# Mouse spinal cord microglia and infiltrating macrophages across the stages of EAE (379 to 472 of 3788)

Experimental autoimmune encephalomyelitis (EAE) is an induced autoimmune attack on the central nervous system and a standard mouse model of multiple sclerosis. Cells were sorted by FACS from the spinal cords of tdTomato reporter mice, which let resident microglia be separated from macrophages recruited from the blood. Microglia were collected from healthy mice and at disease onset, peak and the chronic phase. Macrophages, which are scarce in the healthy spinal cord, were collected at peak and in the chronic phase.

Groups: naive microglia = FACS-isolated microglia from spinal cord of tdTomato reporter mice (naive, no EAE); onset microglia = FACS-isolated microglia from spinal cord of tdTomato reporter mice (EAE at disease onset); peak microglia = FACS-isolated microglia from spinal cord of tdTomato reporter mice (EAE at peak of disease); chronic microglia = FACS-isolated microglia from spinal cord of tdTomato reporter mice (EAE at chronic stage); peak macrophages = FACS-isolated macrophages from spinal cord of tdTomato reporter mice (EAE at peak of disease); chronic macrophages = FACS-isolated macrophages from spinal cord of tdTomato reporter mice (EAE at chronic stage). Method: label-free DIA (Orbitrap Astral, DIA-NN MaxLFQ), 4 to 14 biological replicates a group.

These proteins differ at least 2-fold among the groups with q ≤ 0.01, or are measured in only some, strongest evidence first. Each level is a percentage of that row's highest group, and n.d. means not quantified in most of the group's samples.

* Lsp1, Lymphocyte-specific protein 1  naive microglia = 43, onset microglia = 45, peak microglia = 27, chronic microglia = 15, peak macrophages = 82, chronic macrophages = 100
* Cert1, Ceramide transfer protein  naive microglia = 29, onset microglia = 30, peak microglia = 44, chronic microglia = 30, peak macrophages = 91, chronic macrophages = 100
* Stap1, Signal-transducing adaptor protein 1  naive microglia = 13, onset microglia = n.d., peak microglia = 12, chronic microglia = 12, peak macrophages = 49, chronic macrophages = 100
* Ncapd2, Condensin complex subunit 1  naive microglia = 12, onset microglia = 12, peak microglia = 94, chronic microglia = 14, peak macrophages = 100, chronic macrophages = 62
* Scimp, SLP adapter and CSK-interacting membrane protein  naive microglia = 17, onset microglia = n.d., peak microglia = 44, chronic microglia = 30, peak macrophages = 100, chronic macrophages = 94
* Aldh6a1, Methylmalonate-semialdehyde/malonate-semialdehyde dehydrogenase [acylating], mitochondrial  naive microglia = 95, onset microglia = 95, peak microglia = 56, chronic microglia = 100, peak macrophages = 18, chronic macrophages = 19
* Plcl1, Inactive phospholipase C-like protein 1  naive microglia = 100, onset microglia = 95, peak microglia = 53, chronic microglia = 86, peak macrophages = 23, chronic macrophages = 26
* Prkcb, Protein kinase C beta type  naive microglia = 100, onset microglia = 98, peak microglia = 65, chronic microglia = 87, peak macrophages = 15, chronic macrophages = 59
* Gpr155, Lysosomal cholesterol signaling protein  naive microglia = 100, onset microglia = 90, peak microglia = 40, chronic microglia = 51, peak macrophages = 15, chronic macrophages = n.d.
* Tpp1, Tripeptidyl-peptidase 1  naive microglia = 88, onset microglia = 72, peak microglia = 36, chronic microglia = 100, peak macrophages = 19, chronic macrophages = 19
* Parp4, Protein mono-ADP-ribosyltransferase PARP4  naive microglia = 21, onset microglia = 20, peak microglia = 44, chronic microglia = 31, peak macrophages = 100, chronic macrophages = 79
* Oxct1, Succinyl-CoA:3-ketoacid coenzyme A transferase 1, mitochondrial  naive microglia = 91, onset microglia = 93, peak microglia = 68, chronic microglia = 100, peak macrophages = 24, chronic macrophages = 41
* Smarca2, SWI/SNF-related matrix-associated actin-dependent regulator of chromatin subfamily A member 2  naive microglia = 89, onset microglia = 100, peak microglia = 18, chronic microglia = 40, peak macrophages = 16, chronic macrophages = 33
* Ago1, Protein argonaute-1  naive microglia = 100, onset microglia = 88, peak microglia = 45, chronic microglia = 72, peak macrophages = 27, chronic macrophages = 37
* Gys1, Glycogen [starch] synthase, muscle  naive microglia = 19, onset microglia = 18, peak microglia = 33, chronic microglia = 32, peak macrophages = 100, chronic macrophages = 72
* Eef2k, Eukaryotic elongation factor 2 kinase  naive microglia = 98, onset microglia = 100, peak microglia = 49, chronic microglia = 70, peak macrophages = 19, chronic macrophages = 45
* Nthl1, Endonuclease III-like protein 1  naive microglia = 72, onset microglia = 100, peak microglia = 43, chronic microglia = 70, peak macrophages = 19, chronic macrophages = 24
* Mtcl2, Microtubule cross-linking factor 2  naive microglia = 100, onset microglia = 89, peak microglia = 61, chronic microglia = 60, peak macrophages = 23, chronic macrophages = 39
* Mgat4a, Alpha-1,3-mannosyl-glycoprotein 4-beta-N-acetylglucosaminyltransferase A  naive microglia = 100, onset microglia = 93, peak microglia = 75, chronic microglia = 65, peak macrophages = 40, chronic macrophages = 26
* Axl, Tyrosine-protein kinase receptor UFO  naive microglia = 24, onset microglia = 25, peak microglia = 40, chronic microglia = 39, peak macrophages = 65, chronic macrophages = 100
* Cad, Multifunctional protein CAD  naive microglia = 31, onset microglia = 30, peak microglia = 43, chronic microglia = 32, peak macrophages = 79, chronic macrophages = 100
* Plcg1, 1-phosphatidylinositol 4,5-bisphosphate phosphodiesterase gamma-1  naive microglia = 100, onset microglia = 95, peak microglia = 88, chronic microglia = 72, peak macrophages = 26, chronic macrophages = 35
* Cmtm4, CKLF-like MARVEL transmembrane domain-containing protein 4  naive microglia = 100, onset microglia = 87, peak microglia = 37, chronic microglia = 62, peak macrophages = 13, chronic macrophages = n.d.
* Csf2ra, Granulocyte-macrophage colony-stimulating factor receptor subunit alpha  naive microglia = 21, onset microglia = 20, peak microglia = 59, chronic microglia = 41, peak macrophages = 83, chronic macrophages = 100
* Arap3, Arf-GAP with Rho-GAP domain, ANK repeat and PH domain-containing protein 3  naive microglia = 100, onset microglia = 81, peak microglia = 36, chronic microglia = 52, peak macrophages = 13, chronic macrophages = 24
* Mtr, Methionine synthase  naive microglia = 100, onset microglia = 96, peak microglia = 83, chronic microglia = 77, peak macrophages = 31, chronic macrophages = 43
* Fam107b, Protein FAM107B  naive microglia = 20, onset microglia = 20, peak microglia = 16, chronic microglia = 16, peak macrophages = 100, chronic macrophages = 62
* Stom, Stomatin  naive microglia = 25, onset microglia = 17, peak microglia = 23, chronic microglia = 17, peak macrophages = 81, chronic macrophages = 100
* Hapln1, Hyaluronan and proteoglycan link protein 1  naive microglia = 81, onset microglia = 66, peak microglia = 100, chronic microglia = 66, peak macrophages = 9, chronic macrophages = n.d.
* Blnk, B-cell linker protein  naive microglia = 99, onset microglia = 89, peak microglia = 76, chronic microglia = 100, peak macrophages = 17, chronic macrophages = 28
* Elmo2, Engulfment and cell motility protein 2  naive microglia = 24, onset microglia = 23, peak microglia = 56, chronic microglia = 51, peak macrophages = 88, chronic macrophages = 100
* Xylb, Xylulose kinase  naive microglia = 99, onset microglia = 100, peak microglia = 44, chronic microglia = 65, peak macrophages = 23, chronic macrophages = 25
* Bcl2a1, Bcl-2-related protein A1  naive microglia = 17, onset microglia = n.d., peak microglia = 35, chronic microglia = 26, peak macrophages = 100, chronic macrophages = 81
* Snta1, Alpha-1-syntrophin  naive microglia = 94, onset microglia = 100, peak microglia = 46, chronic microglia = 57, peak macrophages = 18, chronic macrophages = 16
* Nacc2, Nucleus accumbens-associated protein 2  naive microglia = 72, onset microglia = 100, peak microglia = 30, chronic microglia = 35, peak macrophages = 17, chronic macrophages = 22
* Hnrnpul1, Heterogeneous nuclear ribonucleoprotein U-like protein 1  naive microglia = 77, onset microglia = 100, peak microglia = 32, chronic microglia = 53, peak macrophages = 22, chronic macrophages = 31
* Atp8a1, Phospholipid-transporting ATPase IA  naive microglia = 59, onset microglia = 59, peak microglia = 100, chronic microglia = 85, peak macrophages = 24, chronic macrophages = 27
* Cbln1, Cerebellin-1  naive microglia = 100, onset microglia = 95, peak microglia = 61, chronic microglia = 86, peak macrophages = 16, chronic macrophages = 19
* Helz2, 3'-5' exoribonuclease HELZ2  naive microglia = n.d., onset microglia = n.d., peak microglia = 39, chronic microglia = 18, peak macrophages = 100, chronic macrophages = 58
* Itgb3, Integrin beta-3  naive microglia = 100, onset microglia = 97, peak microglia = 51, chronic microglia = 38, peak macrophages = 15, chronic macrophages = 19
* Pdlim5, PDZ and LIM domain protein 5  naive microglia = 48, onset microglia = 44, peak microglia = 43, chronic microglia = 26, peak macrophages = 98, chronic macrophages = 100
* Cfh, Complement factor H  naive microglia = 99, onset microglia = 100, peak microglia = 34, chronic microglia = 36, peak macrophages = 11, chronic macrophages = n.d.
* P2rx7, P2X purinoceptor 7  naive microglia = 100, onset microglia = 91, peak microglia = 45, chronic microglia = 67, peak macrophages = 22, chronic macrophages = 29
* Qki, KH domain-containing RNA-binding protein QKI  naive microglia = 100, onset microglia = 99, peak microglia = 58, chronic microglia = 88, peak macrophages = 32, chronic macrophages = 26
* Saa1, Serum amyloid A-1 protein  naive microglia = 39, onset microglia = 32, peak microglia = 4, chronic microglia = 11, peak macrophages = 2, chronic macrophages = 100
* Mcm2, DNA replication licensing factor MCM2  naive microglia = 19, onset microglia = 19, peak microglia = 100, chronic microglia = 16, peak macrophages = 77, chronic macrophages = 94
* Atp2b4, Plasma membrane calcium-transporting ATPase 4  naive microglia = 21, onset microglia = 25, peak microglia = 21, chronic microglia = 17, peak macrophages = 100, chronic macrophages = 69
* Numb, Protein numb homolog  naive microglia = 100, onset microglia = 92, peak microglia = 48, chronic microglia = 43, peak macrophages = 30, chronic macrophages = 24
* Cbl, E3 ubiquitin-protein ligase CBL  naive microglia = 38, onset microglia = 35, peak microglia = 33, chronic microglia = 28, peak macrophages = 86, chronic macrophages = 100
* Ehbp1l1, EH domain-binding protein 1-like protein 1  naive microglia = 38, onset microglia = 33, peak microglia = 43, chronic microglia = 32, peak macrophages = 77, chronic macrophages = 100
* Dhx58, ATP-dependent RNA helicase DHX58  naive microglia = 21, onset microglia = 23, peak microglia = 100, chronic microglia = 63, peak macrophages = 94, chronic macrophages = 79
* Pacc1, Proton-activated chloride channel  naive microglia = 96, onset microglia = 71, peak microglia = 63, chronic microglia = 100, peak macrophages = 25, chronic macrophages = 38
* St3gal4, CMP-N-acetylneuraminate-beta-galactosamide-alpha-2,3-sialyltransferase 4  naive microglia = 18, onset microglia = 18, peak microglia = 33, chronic microglia = 19, peak macrophages = 97, chronic macrophages = 100
* Capn1, Calpain-1 catalytic subunit  naive microglia = 24, onset microglia = 24, peak microglia = 58, chronic microglia = 54, peak macrophages = 78, chronic macrophages = 100
* Apex1, DNA repair nuclease/redox regulator APEX1  naive microglia = 99, onset microglia = 100, peak microglia = 56, chronic microglia = 98, peak macrophages = 28, chronic macrophages = 26
* Cyb5d2, Neuferricin  naive microglia = 100, onset microglia = 90, peak microglia = 53, chronic microglia = 99, peak macrophages = 24, chronic macrophages = 37
* Gbp3, Guanylate-binding protein 3  naive microglia = 23, onset microglia = 28, peak microglia = 100, chronic microglia = 75, peak macrophages = 82, chronic macrophages = 80
* Bri3bp, BRI3-binding protein  naive microglia = 24, onset microglia = 26, peak microglia = 48, chronic microglia = 40, peak macrophages = 87, chronic macrophages = 100
* Fer, Tyrosine-protein kinase Fer  naive microglia = 100, onset microglia = 73, peak microglia = 54, chronic microglia = 65, peak macrophages = 14, chronic macrophages = n.d.
* Arhgef10l, Rho guanine nucleotide exchange factor 10-like protein  naive microglia = 35, onset microglia = 27, peak microglia = 17, chronic microglia = 21, peak macrophages = 100, chronic macrophages = 74
* Ppm1l, Protein phosphatase 1L  naive microglia = 100, onset microglia = 77, peak microglia = 25, chronic microglia = 32, peak macrophages = 17, chronic macrophages = n.d.
* Csf2rb, Cytokine receptor common subunit beta  naive microglia = 20, onset microglia = 23, peak microglia = 46, chronic microglia = 28, peak macrophages = 100, chronic macrophages = 74
* Rab11fip1, Rab11 family-interacting protein 1  naive microglia = n.d., onset microglia = n.d., peak microglia = 12, chronic microglia = 9, peak macrophages = 100, chronic macrophages = 53
* Fpr2, Formyl peptide receptor 2  naive microglia = n.d., onset microglia = n.d., peak microglia = 21, chronic microglia = 5, peak macrophages = 100, chronic macrophages = 44
* Poglut3, Protein O-glucosyltransferase 3  naive microglia = 74, onset microglia = 87, peak microglia = 92, chronic microglia = 100, peak macrophages = 27, chronic macrophages = 32
* Rac3, Ras-related C3 botulinum toxin substrate 3  naive microglia = 88, onset microglia = 100, peak microglia = 18, chronic microglia = 15, peak macrophages = n.d., chronic macrophages = n.d.
* H2bc21, Histone H2B type 2-E  naive microglia = 79, onset microglia = 100, peak microglia = 14, chronic microglia = 25, peak macrophages = 12, chronic macrophages = 21
* Mcm6, DNA replication licensing factor MCM6  naive microglia = 17, onset microglia = 16, peak microglia = 100, chronic microglia = 17, peak macrophages = 69, chronic macrophages = 83
* Isg20, Interferon-stimulated gene 20 kDa protein  naive microglia = 13, onset microglia = 12, peak microglia = 75, chronic microglia = 23, peak macrophages = 100, chronic macrophages = 36
* Tdrkh, Tudor and KH domain-containing protein  naive microglia = 100, onset microglia = 83, peak microglia = 65, chronic microglia = 80, peak macrophages = 21, chronic macrophages = 31
* Ero1b, ERO1-like protein beta  naive microglia = 13, onset microglia = 12, peak microglia = 47, chronic microglia = 23, peak macrophages = 100, chronic macrophages = 44
* Mttp, Microsomal triglyceride transfer protein large subunit  naive microglia = 98, onset microglia = 59, peak microglia = 67, chronic microglia = 100, peak macrophages = 24, chronic macrophages = 26
* Ifitm2, Interferon-induced transmembrane protein 2  naive microglia = n.d., onset microglia = n.d., peak microglia = 18, chronic microglia = 9, peak macrophages = 100, chronic macrophages = 70
* Plod1, Procollagen-lysine,2-oxoglutarate 5-dioxygenase 1  naive microglia = 63, onset microglia = 65, peak microglia = 100, chronic microglia = 72, peak macrophages = 29, chronic macrophages = 27
* Gatm, Glycine amidinotransferase, mitochondrial  naive microglia = 36, onset microglia = 39, peak microglia = 100, chronic microglia = 59, peak macrophages = 39, chronic macrophages = 19
* Fcho1, F-BAR domain only protein 1  naive microglia = n.d., onset microglia = n.d., peak microglia = 8, chronic microglia = n.d., peak macrophages = 83, chronic macrophages = 100
* Mocos, Molybdenum cofactor sulfurase  naive microglia = 14, onset microglia = 11, peak microglia = 30, chronic microglia = 23, peak macrophages = 100, chronic macrophages = 53
* Ndufa4, Cytochrome c oxidase subunit NDUFA4  naive microglia = 59, onset microglia = 51, peak microglia = 65, chronic microglia = 100, peak macrophages = 28, chronic macrophages = 20
* Plin2, Perilipin-2  naive microglia = 14, onset microglia = 14, peak microglia = 48, chronic microglia = 20, peak macrophages = 100, chronic macrophages = 36
* Atg7, Ubiquitin-like modifier-activating enzyme ATG7  naive microglia = 31, onset microglia = 30, peak microglia = 43, chronic microglia = 47, peak macrophages = 80, chronic macrophages = 100
* Hip1, Huntingtin-interacting protein 1  naive microglia = 33, onset microglia = 24, peak microglia = 36, chronic microglia = 19, peak macrophages = 100, chronic macrophages = 87
* Plscr1, Phospholipid scramblase 1  naive microglia = n.d., onset microglia = n.d., peak microglia = 31, chronic microglia = 18, peak macrophages = 100, chronic macrophages = 75
* Nt5e, 5'-nucleotidase  naive microglia = 11, onset microglia = n.d., peak microglia = 26, chronic microglia = 12, peak macrophages = 100, chronic macrophages = 46
* Man2a2, Alpha-mannosidase 2x  naive microglia = 100, onset microglia = 84, peak microglia = 53, chronic microglia = 67, peak macrophages = 24, chronic macrophages = 29
* Shtn1, Shootin-1  naive microglia = 16, onset microglia = n.d., peak microglia = 25, chronic microglia = 19, peak macrophages = 100, chronic macrophages = 92
* Sardh, Sarcosine dehydrogenase, mitochondrial  naive microglia = 97, onset microglia = 94, peak microglia = 76, chronic microglia = 100, peak macrophages = 13, chronic macrophages = 21
* Sult1a1, Sulfotransferase 1A1  naive microglia = 56, onset microglia = 100, peak microglia = 13, chronic microglia = 25, peak macrophages = 5, chronic macrophages = 17
* Mcm7, DNA replication licensing factor MCM7  naive microglia = 18, onset microglia = 18, peak microglia = 100, chronic microglia = 17, peak macrophages = 73, chronic macrophages = 95
* Pola1, DNA polymerase alpha catalytic subunit  naive microglia = 25, onset microglia = 28, peak microglia = 92, chronic microglia = 26, peak macrophages = 100, chronic macrophages = 98
* Cd40, Tumor necrosis factor receptor superfamily member 5  naive microglia = n.d., onset microglia = n.d., peak microglia = 28, chronic microglia = 13, peak macrophages = 100, chronic macrophages = 72
* Anxa5, Annexin A5  naive microglia = 31, onset microglia = 27, peak microglia = 28, chronic microglia = 43, peak macrophages = 61, chronic macrophages = 100
* Irgm2, Immunity-related GTPase family M protein 2  naive microglia = 28, onset microglia = 26, peak microglia = 100, chronic microglia = 30, peak macrophages = 91, chronic macrophages = 71
* Clec7a, C-type lectin domain family 7 member A  naive microglia = 14, onset microglia = 14, peak microglia = 37, chronic microglia = 42, peak macrophages = 100, chronic macrophages = 57
* Lgmn, Legumain  naive microglia = 81, onset microglia = 77, peak microglia = 100, chronic microglia = 74, peak macrophages = 22, chronic macrophages = 23